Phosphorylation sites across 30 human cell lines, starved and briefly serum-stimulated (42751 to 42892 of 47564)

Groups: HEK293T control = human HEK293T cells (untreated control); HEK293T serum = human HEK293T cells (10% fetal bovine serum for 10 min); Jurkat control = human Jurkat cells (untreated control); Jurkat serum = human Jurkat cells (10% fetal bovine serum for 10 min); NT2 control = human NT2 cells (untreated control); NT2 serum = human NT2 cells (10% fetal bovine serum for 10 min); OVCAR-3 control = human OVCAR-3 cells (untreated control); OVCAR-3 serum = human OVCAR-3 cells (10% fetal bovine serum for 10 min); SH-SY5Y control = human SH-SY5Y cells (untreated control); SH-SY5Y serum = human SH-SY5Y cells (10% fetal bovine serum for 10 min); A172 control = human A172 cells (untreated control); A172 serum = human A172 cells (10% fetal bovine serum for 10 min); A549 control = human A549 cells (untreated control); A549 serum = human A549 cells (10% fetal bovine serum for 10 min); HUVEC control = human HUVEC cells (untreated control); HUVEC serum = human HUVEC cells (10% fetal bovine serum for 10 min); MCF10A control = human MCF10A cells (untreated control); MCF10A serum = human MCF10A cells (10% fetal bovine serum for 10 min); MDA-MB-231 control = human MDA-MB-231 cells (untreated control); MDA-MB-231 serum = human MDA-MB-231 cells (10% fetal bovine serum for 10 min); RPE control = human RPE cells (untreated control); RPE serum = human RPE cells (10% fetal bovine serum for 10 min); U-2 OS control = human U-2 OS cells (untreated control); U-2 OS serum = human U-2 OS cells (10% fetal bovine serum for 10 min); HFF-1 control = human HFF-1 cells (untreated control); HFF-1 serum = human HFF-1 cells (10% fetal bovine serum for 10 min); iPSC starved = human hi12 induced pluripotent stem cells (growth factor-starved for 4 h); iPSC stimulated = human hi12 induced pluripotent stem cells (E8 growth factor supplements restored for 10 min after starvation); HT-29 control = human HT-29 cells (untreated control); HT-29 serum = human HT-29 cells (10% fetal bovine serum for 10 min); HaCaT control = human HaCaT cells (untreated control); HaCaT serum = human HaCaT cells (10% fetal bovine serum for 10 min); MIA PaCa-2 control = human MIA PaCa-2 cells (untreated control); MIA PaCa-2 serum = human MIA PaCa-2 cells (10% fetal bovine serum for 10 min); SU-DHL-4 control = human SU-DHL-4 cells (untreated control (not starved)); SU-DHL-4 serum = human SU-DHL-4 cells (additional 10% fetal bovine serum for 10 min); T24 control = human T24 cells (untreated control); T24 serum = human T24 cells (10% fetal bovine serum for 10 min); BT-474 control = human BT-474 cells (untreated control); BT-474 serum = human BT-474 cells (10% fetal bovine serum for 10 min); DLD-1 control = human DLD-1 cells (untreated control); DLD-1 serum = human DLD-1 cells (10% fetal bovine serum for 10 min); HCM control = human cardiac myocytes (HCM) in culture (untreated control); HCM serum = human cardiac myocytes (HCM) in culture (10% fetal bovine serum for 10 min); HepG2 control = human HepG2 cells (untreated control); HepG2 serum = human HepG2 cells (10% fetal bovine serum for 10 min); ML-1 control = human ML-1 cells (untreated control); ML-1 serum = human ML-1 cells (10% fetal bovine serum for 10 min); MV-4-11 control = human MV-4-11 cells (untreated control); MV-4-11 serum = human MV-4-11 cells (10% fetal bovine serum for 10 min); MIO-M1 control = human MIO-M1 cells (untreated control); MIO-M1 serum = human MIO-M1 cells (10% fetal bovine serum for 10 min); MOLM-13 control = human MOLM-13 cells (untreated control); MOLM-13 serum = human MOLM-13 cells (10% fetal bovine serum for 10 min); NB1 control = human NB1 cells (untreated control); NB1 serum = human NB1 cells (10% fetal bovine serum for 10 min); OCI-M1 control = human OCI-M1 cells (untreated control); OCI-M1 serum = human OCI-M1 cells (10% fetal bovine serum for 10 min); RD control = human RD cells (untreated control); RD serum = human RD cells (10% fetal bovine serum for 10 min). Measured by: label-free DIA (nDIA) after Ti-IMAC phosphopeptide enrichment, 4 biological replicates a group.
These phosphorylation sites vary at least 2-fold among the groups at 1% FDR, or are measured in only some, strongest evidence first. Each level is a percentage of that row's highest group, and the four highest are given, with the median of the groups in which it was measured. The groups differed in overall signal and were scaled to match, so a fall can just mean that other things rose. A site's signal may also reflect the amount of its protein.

DHX37 S849 [Q8IY37] — MOLM-13 serum (100), OCI-M1 serum (44), MOLM-13 control (32), OCI-M1 control (28), median of 6 (28)
PTPN6 S140 [P29350] — SU-DHL-4 control (100), SU-DHL-4 serum (75), MOLM-13 serum (72), MOLM-13 control (58), median of 8 (55)
KMT2A S3027 [Q03164] — OVCAR-3 serum (100), OVCAR-3 control (6)
SRRT S472 [Q9BXP5] — MOLM-13 control (100), MV-4-11 serum (95), MOLM-13 serum (66), MV-4-11 control (46), median of 6 (46)
TBC1D16 T280 [Q8TBP0] — SH-SY5Y serum (100), DLD-1 serum (84), SH-SY5Y control (67), DLD-1 control (62), median of 6 (62)
AHNAK S5414 [Q09666] — HCM control (100), HFF-1 control (84), HFF-1 serum (59), BT-474 control (54), median of 10 (40)
NECTIN4 Y445 [Q96NY8] — OVCAR-3 control (100), OVCAR-3 serum (10)
PTK2 Y251 [Q05397] — HT-29 serum (100), HT-29 control (62), A549 serum (14), A549 control (13)
ZEB2 S719 [O60315] — MV-4-11 control (100), MV-4-11 serum (70), MOLM-13 serum (15), MOLM-13 control (5)
HIVEP1 S188 [P15822] — RD control (100), RD serum (76), T24 control (26), DLD-1 serum (24), median of 6 (24)
REM1 S291 [O75628] — MIO-M1 serum (100), MIO-M1 control (100), ML-1 control (20), ML-1 serum (12)
EIF2B5 S570 [Q13144] — MOLM-13 serum (100), MOLM-13 control (54), MV-4-11 serum (39), MV-4-11 control (7)
KLHDC7A S318 [Q5VTJ3] — HT-29 control (100), HT-29 serum (82), iPSC stimulated (16), iPSC starved (12)
TBC1D19 S339 [Q8N5T2] — A172 control (100), A172 serum (33), SH-SY5Y serum (19), OVCAR-3 control (16), median of 6 (16)
CDC7 S4 [O00311] — iPSC stimulated (100), iPSC starved (87), SH-SY5Y serum (87), SH-SY5Y control (85), median of 16 (45)
KHDC4 Y205 [Q7Z7F0] — SU-DHL-4 control (100), SU-DHL-4 serum (84), iPSC stimulated (62), MCF10A control (58), median of 22 (43)
SNCG S51 [O76070] — HT-29 control (100), HT-29 serum (82), MCF10A serum (31), MCF10A control (22)
BDP1 S33 [A6H8Y1] — SH-SY5Y serum (100), SH-SY5Y control (58), A549 control (11), A549 serum (6)
VCF1 T47 [Q969W3] — A549 serum (100), HaCaT control (85), U-2 OS serum (60), MV-4-11 control (55), median of 12 (43)
MIER3 S497 [Q7Z3K6] — SH-SY5Y serum (100), U-2 OS control (39), U-2 OS serum (31), SH-SY5Y control (10)
COL3A1 S916 [P02461] — RD control (100), RD serum (84), A172 control (25), A172 serum (18)
MICAL3 T1341 [Q7RTP6] — NB1 control (100), MIO-M1 control (36), NB1 serum (35), MIO-M1 serum (4)
MYO1E Y941 [Q12965] — MIO-M1 serum (100), ML-1 serum (94), SU-DHL-4 control (26), SU-DHL-4 serum (21), median of 6 (21)
RACK1 T94 [P63244] — RPE control (100), RPE serum (40), OVCAR-3 control (14), OVCAR-3 serum (8)
GLG1 S995 [Q92896] — HepG2 serum (100), RPE control (98), HepG2 control (81), HUVEC serum (65), median of 10 (60)
MAST4 S251 [O15021] — MCF10A control (100), MCF10A serum (56), RPE control (44), T24 serum (39), median of 6 (39)
MYBBP1A T1161 [Q9BQG0] — T24 serum (100), MDA-MB-231 control (67), T24 control (47), MDA-MB-231 serum (14), median of 6 (14)
SLX9 S73 [Q9NSI2] — NT2 control (100), NT2 serum (36), RD control (10), RD serum (8)
TUT7 Y33 [Q5VYS8] — MV-4-11 control (100), MV-4-11 serum (77), SU-DHL-4 control (19), SU-DHL-4 serum (12)
CD44 T726 [P16070] — MIO-M1 control (100), MIA PaCa-2 control (84), MIA PaCa-2 serum (31), A172 serum (31), median of 8 (21)
SPRY2 T56 [O43597] — HCM serum (100), HCM control (59), MDA-MB-231 control (22), MDA-MB-231 serum (9)
AHNAK T3625 [Q09666] — A172 serum (100), A172 control (70), MIO-M1 serum (64), MIO-M1 control (63), median of 8 (17)
ZNF142 T791 [P52746] — BT-474 control (100), MDA-MB-231 control (46), MV-4-11 serum (31), BT-474 serum (29), median of 8 (11)
YBX1 S36 [P67809] — DLD-1 serum (100), HCM serum (95), HUVEC serum (95), RPE control (94), median of 60 (49)
POU2F1 T259 [P14859] — SU-DHL-4 control (100), SU-DHL-4 serum (83), MIO-M1 serum (23), MIO-M1 control (15)
SPRY2 S139 [O43597] — NB1 serum (100), RD serum (91), RPE serum (85), RD control (79), median of 10 (63)
CECR2 S1306 [Q9BXF3] — iPSC stimulated (100), iPSC starved (35), NT2 serum (18), NT2 control (7)
TNS1 Y1235 [Q9HBL0] — ML-1 control (100), ML-1 serum (9)
KIF13B S1403 [Q9NQT8] — NB1 serum (100), NB1 control (8)
ZSCAN18 S25 [Q8TBC5] — NB1 serum (100), NT2 serum (79), U-2 OS serum (58), RPE serum (56), median of 14 (21)
PPP1CA S177 [P62136] — MOLM-13 control (100), MOLM-13 serum (70), ML-1 control (48), ML-1 serum (12)
MAP3K11 S699 [Q16584] — HCM control (100), RD serum (48), HCM serum (41), HT-29 control (41), median of 10 (30)
BRSK1 T515 and/or S519 [Q8TDC3] — SH-SY5Y serum (100), SH-SY5Y control (57), NB1 serum (19), NB1 control (13)
TMEM9 S144 [Q9P0T7] — RD control (100), RD serum (63), NT2 control (60), ML-1 control (46), median of 8 (35)
UTP4 S470 [Q969X6] — SU-DHL-4 control (100), SU-DHL-4 serum (7)
WNK1 S1266 [Q9H4A3] — MIO-M1 serum (100), MIO-M1 control (11)
PARD3 S720 [Q8TEW0] — RPE serum (100), RPE control (6)
GLIS1 S464 [Q8NBF1] — RD control (100), HFF-1 serum (58), RD serum (56), RPE serum (46), median of 6 (46)
PRUNE2 S1222 [Q8WUY3] — HCM control (100), RPE control (100), NB1 control (61), HFF-1 control (60), median of 8 (48)
MAP2K2 T13 [P36507] — HCM serum (100), HCM control (96), U-2 OS control (65), RPE control (64), median of 6 (64)
OSBPL1A T535 [Q9BXW6] — MCF10A control (100), OCI-M1 control (77), OCI-M1 serum (60), DLD-1 serum (52), median of 6 (52)
MLLT6 T458 [P55198] — BT-474 control (100), BT-474 serum (66), MOLM-13 serum (14), MOLM-13 control (9)
TEX2 T804 [Q8IWB9] — MOLM-13 control (100), NB1 serum (68), OVCAR-3 serum (35), HEK293T control (30), median of 12 (14)
PLEKHH1 S508 [Q9ULM0] — iPSC stimulated (100), iPSC starved (49), OVCAR-3 control (18), OVCAR-3 serum (12)
GPR132 S368 [Q9UNW8] — MV-4-11 control (100), MV-4-11 serum (61), MOLM-13 control (39), MOLM-13 serum (31), median of 6 (31)
NUP98 S1192 [P52948] — OCI-M1 serum (100), OCI-M1 control (99), MOLM-13 serum (88), A549 control (80), median of 14 (57)
SPAST S595 [Q9UBP0] — MIO-M1 control (100), NB1 control (96), MIO-M1 serum (74), NB1 serum (72), median of 6 (72)
C1orf174 T169 [Q8IYL3] — RPE control (100), RPE serum (5)
ENTREP1 T308 [Q15884] — iPSC starved (100), iPSC stimulated (64), ML-1 control (22), ML-1 serum (5)
CSTF2T S41 [Q9H0L4] — MOLM-13 serum (100), iPSC starved (99), iPSC stimulated (78), RD serum (75), median of 18 (44)
CHD1 S1672 [O14646] — HEK293T control (100), SH-SY5Y serum (58), T24 serum (51), SH-SY5Y control (26), median of 6 (26)
EEF2K S612 [O00418] — HUVEC serum (100), HUVEC control (74), OCI-M1 control (54), MV-4-11 serum (53), median of 12 (34)
RAB11FIP1 S660 [Q6WKZ4] — BT-474 control (100), HT-29 control (50), ML-1 control (29), HEK293T control (27), median of 8 (17)
CGNL1 S300 [Q0VF96] — ML-1 control (100), ML-1 serum (6)
NIPAL3 Y375 [Q6P499] — RPE serum (100), RPE control (36), A172 control (18), A172 serum (15), median of 6 (15)
VIRMA Y59 [Q69YN4] — MCF10A serum (100), HFF-1 serum (71), OCI-M1 control (52), MV-4-11 control (40), median of 8 (35)
PAG1 S353 [Q9NWQ8] — ML-1 control (100), MV-4-11 control (87), MIO-M1 control (73), MV-4-11 serum (43), median of 6 (43)
DOCK8 Y937 [Q8NF50] — OCI-M1 control (100), OCI-M1 serum (9)
GBF1 T609 [Q92538] — HCM serum (100), MCF10A serum (62), HCM control (60), MCF10A control (50), median of 6 (50)
CDKAL1 S122 [Q5VV42] — SU-DHL-4 control (100), SU-DHL-4 serum (38), Jurkat serum (9), Jurkat control (8)
XKR5 S599 [Q6UX68] — NB1 control (100), MIO-M1 control (40), NB1 serum (7), MIO-M1 serum (5)
TAPT1 T529 [Q6NXT6] — NB1 control (100), BT-474 serum (95), OVCAR-3 serum (84), NB1 serum (77), median of 6 (77)
TNFRSF1A Y299 [P19438] — MCF10A serum (100), MCF10A control (9)
AHCTF1 Y1091 [Q8WYP5] — MOLM-13 serum (100), OCI-M1 serum (98), MOLM-13 control (97), MIA PaCa-2 serum (88), median of 20 (44)
GPRC5C Y312 [Q9NQ84] — NB1 control (100), HepG2 control (44), NB1 serum (31), HaCaT control (26), median of 8 (20)
FAM83F S479 [Q8NEG4] — HaCaT control (100), HaCaT serum (55), DLD-1 control (38), MCF10A control (30), median of 8 (28)
LRRFIP1 T261 [Q32MZ4] — A172 control (100), A549 control (74), A549 serum (51), U-2 OS control (36), median of 10 (28)
CCDC28A S161 [Q8IWP9] — OVCAR-3 control (100), DLD-1 control (99), DLD-1 serum (74), OVCAR-3 serum (48), median of 12 (37)
USP43 S965 [Q70EL4] — OVCAR-3 control (100), OVCAR-3 serum (6)
CPPED1 S125 [Q9BRF8] — HepG2 serum (100), HepG2 control (62), MOLM-13 control (28), OCI-M1 control (19), median of 6 (19)
CD2AP S463 [Q9Y5K6] — MCF10A serum (100), HepG2 serum (99), HepG2 control (86), MCF10A control (13)
ZEB2 S305 [O60315] — MV-4-11 control (100), MOLM-13 control (69), MV-4-11 serum (67), OCI-M1 control (53), median of 8 (45)
SYNJ2 S898 [O15056] — HepG2 serum (100), HUVEC serum (95), HUVEC control (75), RPE control (60), median of 12 (48)
PLEC Y396 [Q15149] — SU-DHL-4 serum (100), SU-DHL-4 control (6)
LILRB1 Y533 [Q8NHL6] — MV-4-11 serum (100), MV-4-11 control (95), SU-DHL-4 serum (16), SU-DHL-4 control (11)
UBR7 T360 [Q8N806] — HaCaT serum (100), MDA-MB-231 control (13), MDA-MB-231 serum (10), HaCaT control (8)
DAB2IP S64 [Q5VWQ8] — BT-474 control (100), BT-474 serum (46), HCM serum (15), HCM control (6)
PPDPF S9 [Q9H3Y8] — BT-474 control (100), BT-474 serum (88), OVCAR-3 control (49), OVCAR-3 serum (37), median of 10 (33)
SCAMP3 Y53 [O14828] — MV-4-11 serum (100), MV-4-11 control (65), MOLM-13 control (38), MOLM-13 serum (30), median of 6 (30)
CHRM3 S299 [P20309] — OVCAR-3 control (100), OVCAR-3 serum (49), RD control (21), RD serum (15)
PLEKHG1 S927 [Q9ULL1] — OVCAR-3 control (100), OVCAR-3 serum (73), HT-29 serum (63), HaCaT control (53), median of 8 (29)
ZNF655 S139 [Q8N720] — HCM serum (100), MV-4-11 serum (43), HCM control (40), NB1 serum (25), median of 10 (17)
PTPN22 S635 [Q9Y2R2] — OCI-M1 serum (100), OCI-M1 control (91), MCF10A serum (66), Jurkat serum (64), median of 12 (32)
SORBS2 T1091 [O94875] — HepG2 control (100), DLD-1 control (83), HepG2 serum (47), ML-1 control (29), median of 8 (23)
SHANK1 S63 [Q9Y566] — U-2 OS serum (100), MOLM-13 control (69), MOLM-13 serum (44), U-2 OS control (34), median of 6 (34)
CEP170 T948 [Q5SW79] — MCF10A serum (100), MOLM-13 serum (12), MCF10A control (8), MOLM-13 control (6)
TNRC6A T1470 [Q8NDV7] — RD control (100), RD serum (93), T24 control (62), T24 serum (6)
ARFGAP3 S437 [Q9NP61] — HFF-1 control (100), ML-1 control (88), HepG2 serum (56), HepG2 control (53), median of 8 (29)
TBC1D30 S744 [Q9Y2I9] — BT-474 serum (100), MCF10A serum (78), MCF10A control (8), BT-474 control (6)
EXOC8 S679 [Q8IYI6] — Jurkat serum (100), Jurkat control (9)
ESPN S338 and/or S342 [B1AK53] — HaCaT serum (100), BT-474 serum (81), OVCAR-3 serum (22), BT-474 control (19), median of 6 (19)
REPS1 T448 [Q96D71] — A549 control (100), MIO-M1 control (83), RPE control (29), A549 serum (19), median of 6 (19)
TC2N S181 [Q8N9U0] — BT-474 control (100), BT-474 serum (4)
PLCB3 S867 [Q01970] — HUVEC control (100), RPE serum (65), HFF-1 serum (57), NB1 serum (42), median of 14 (17)
TRPV2 S3 [Q9Y5S1] — MV-4-11 serum (100), MV-4-11 control (94), MOLM-13 serum (79), MOLM-13 control (72), median of 6 (72)
ZBED4 S459 [O75132] — MOLM-13 serum (100), DLD-1 control (52), U-2 OS control (50), U-2 OS serum (44), median of 6 (44)
NECTIN2 S445 [Q92692] — ML-1 control (100), ML-1 serum (26), OVCAR-3 control (24), OVCAR-3 serum (12)
PHC2 T731 [Q8IXK0] — SU-DHL-4 serum (100), ML-1 serum (48), ML-1 control (44), A172 serum (42), median of 8 (27)
KIF26A T1311 [Q9ULI4] — NB1 control (100), NB1 serum (7)
ARHGAP6 S69 [O43182] — MIO-M1 serum (100), MIO-M1 control (8)
MARK1 S444 [Q9P0L2] — NB1 serum (100), NB1 control (37), NT2 control (8), NT2 serum (8), median of 6 (8)
MDM1 S132 [Q8TC05] — Jurkat serum (100), SU-DHL-4 serum (99), Jurkat control (76), MV-4-11 serum (65), median of 10 (39)
ACO1 S711 [P21399] — MDA-MB-231 control (100), MDA-MB-231 serum (7)
MYO1B S65 [O43795] — HaCaT control (100), DLD-1 control (82), DLD-1 serum (38), HaCaT serum (5)
ITGA6 S638 [P23229] — T24 control (100), T24 serum (66), MCF10A control (53), MCF10A serum (25), median of 8 (21)
SPEN S1897 [Q96T58] — T24 control (100), T24 serum (88), OVCAR-3 serum (16), OVCAR-3 control (7)
SPTBN1 S903 [Q01082] — HCM control (100), HCM serum (40), HFF-1 control (18), ML-1 control (17), median of 8 (16)
ELF3 S212 [P78545] — MCF10A control (100), MCF10A serum (52), HaCaT control (46), HaCaT serum (7)
KDM5A S1488 [P29375] — MV-4-11 control (100), MV-4-11 serum (91), Jurkat serum (60), OVCAR-3 serum (51), median of 12 (31)
LEO1 S294 [Q8WVC0] — Jurkat control (100), Jurkat serum (9)
NCOA4 T536 [Q13772] — MOLM-13 serum (100), OVCAR-3 control (31), OVCAR-3 serum (28), MOLM-13 control (5)
SMG6 S870 [Q86US8] — T24 serum (100), Jurkat serum (97), U-2 OS serum (87), A549 control (67), median of 14 (46)
LPXN S130 [O60711] — HFF-1 serum (100), HFF-1 control (87), HUVEC serum (46), MIO-M1 control (43), median of 10 (24)
AMOTL2 S670 [Q9Y2J4] — A549 serum (100), A549 control (5)
KLF10 S184 [Q13118] — U-2 OS control (100), U-2 OS serum (88), ML-1 serum (17), ML-1 control (8)
RBM17 S222 [Q96I25] — HT-29 serum (100), SU-DHL-4 control (93), HT-29 control (89), Jurkat control (86), median of 60 (54)
ANXA1 T114 [P04083] — A549 serum (100), A549 control (94), MIA PaCa-2 serum (16), MIA PaCa-2 control (7)
TCP11L2 S50 [Q8N4U5] — HaCaT serum (100), HaCaT control (85), HepG2 serum (10), HepG2 control (9)
PRDX1 T183 [Q06830] — HCM control (100), ML-1 control (95), ML-1 serum (53), MIO-M1 serum (18), median of 6 (18)
SYNRG S1006 [Q9UMZ2] — MOLM-13 control (100), MV-4-11 serum (100), MOLM-13 serum (98), MV-4-11 control (80), median of 12 (63)
SSH2 S401 [Q76I76] — SU-DHL-4 control (100), SU-DHL-4 serum (58), OCI-M1 control (19), OCI-M1 serum (15), median of 6 (15)
PIP4P2 S47 [Q8N4L2] — MIO-M1 control (100), iPSC stimulated (52), MOLM-13 serum (31), iPSC starved (21), median of 6 (21)
TRAF7 Y68 [Q6Q0C0] — ML-1 serum (100), HCM control (86), DLD-1 serum (84), HFF-1 serum (61), median of 26 (23)
TMEM119 S160 [Q4V9L6] — HFF-1 control (100), HFF-1 serum (87), MIO-M1 control (17), MIO-M1 serum (12)
FOXO3B S115 [A0A2Z4LIS9] — HT-29 control (100), HT-29 serum (5)
DNAJA4 S336 [Q8WW22] — BT-474 serum (100), BT-474 control (77), HaCaT control (35), HaCaT serum (10)
LRFN1 S705 [Q9P244] — OVCAR-3 serum (100), OVCAR-3 control (35), Jurkat serum (22), Jurkat control (8)
PKP4 Y1115 [Q99569] — MCF10A control (100), MCF10A serum (71), HT-29 control (33), HT-29 serum (17)
EMG1 S177 [Q92979] — NT2 control (100), NT2 serum (96), DLD-1 control (32), DLD-1 serum (14)
SNRPB T143 [P14678] — MIA PaCa-2 control (100), MIA PaCa-2 serum (86), MCF10A serum (51), A172 serum (38), median of 6 (38)
KIAA1671 S518 [Q9BY89] — HEK293T control (100), BT-474 control (76), BT-474 serum (9), HEK293T serum (6)
BCOR S235 [Q6W2J9] — MV-4-11 serum (100), MV-4-11 control (6)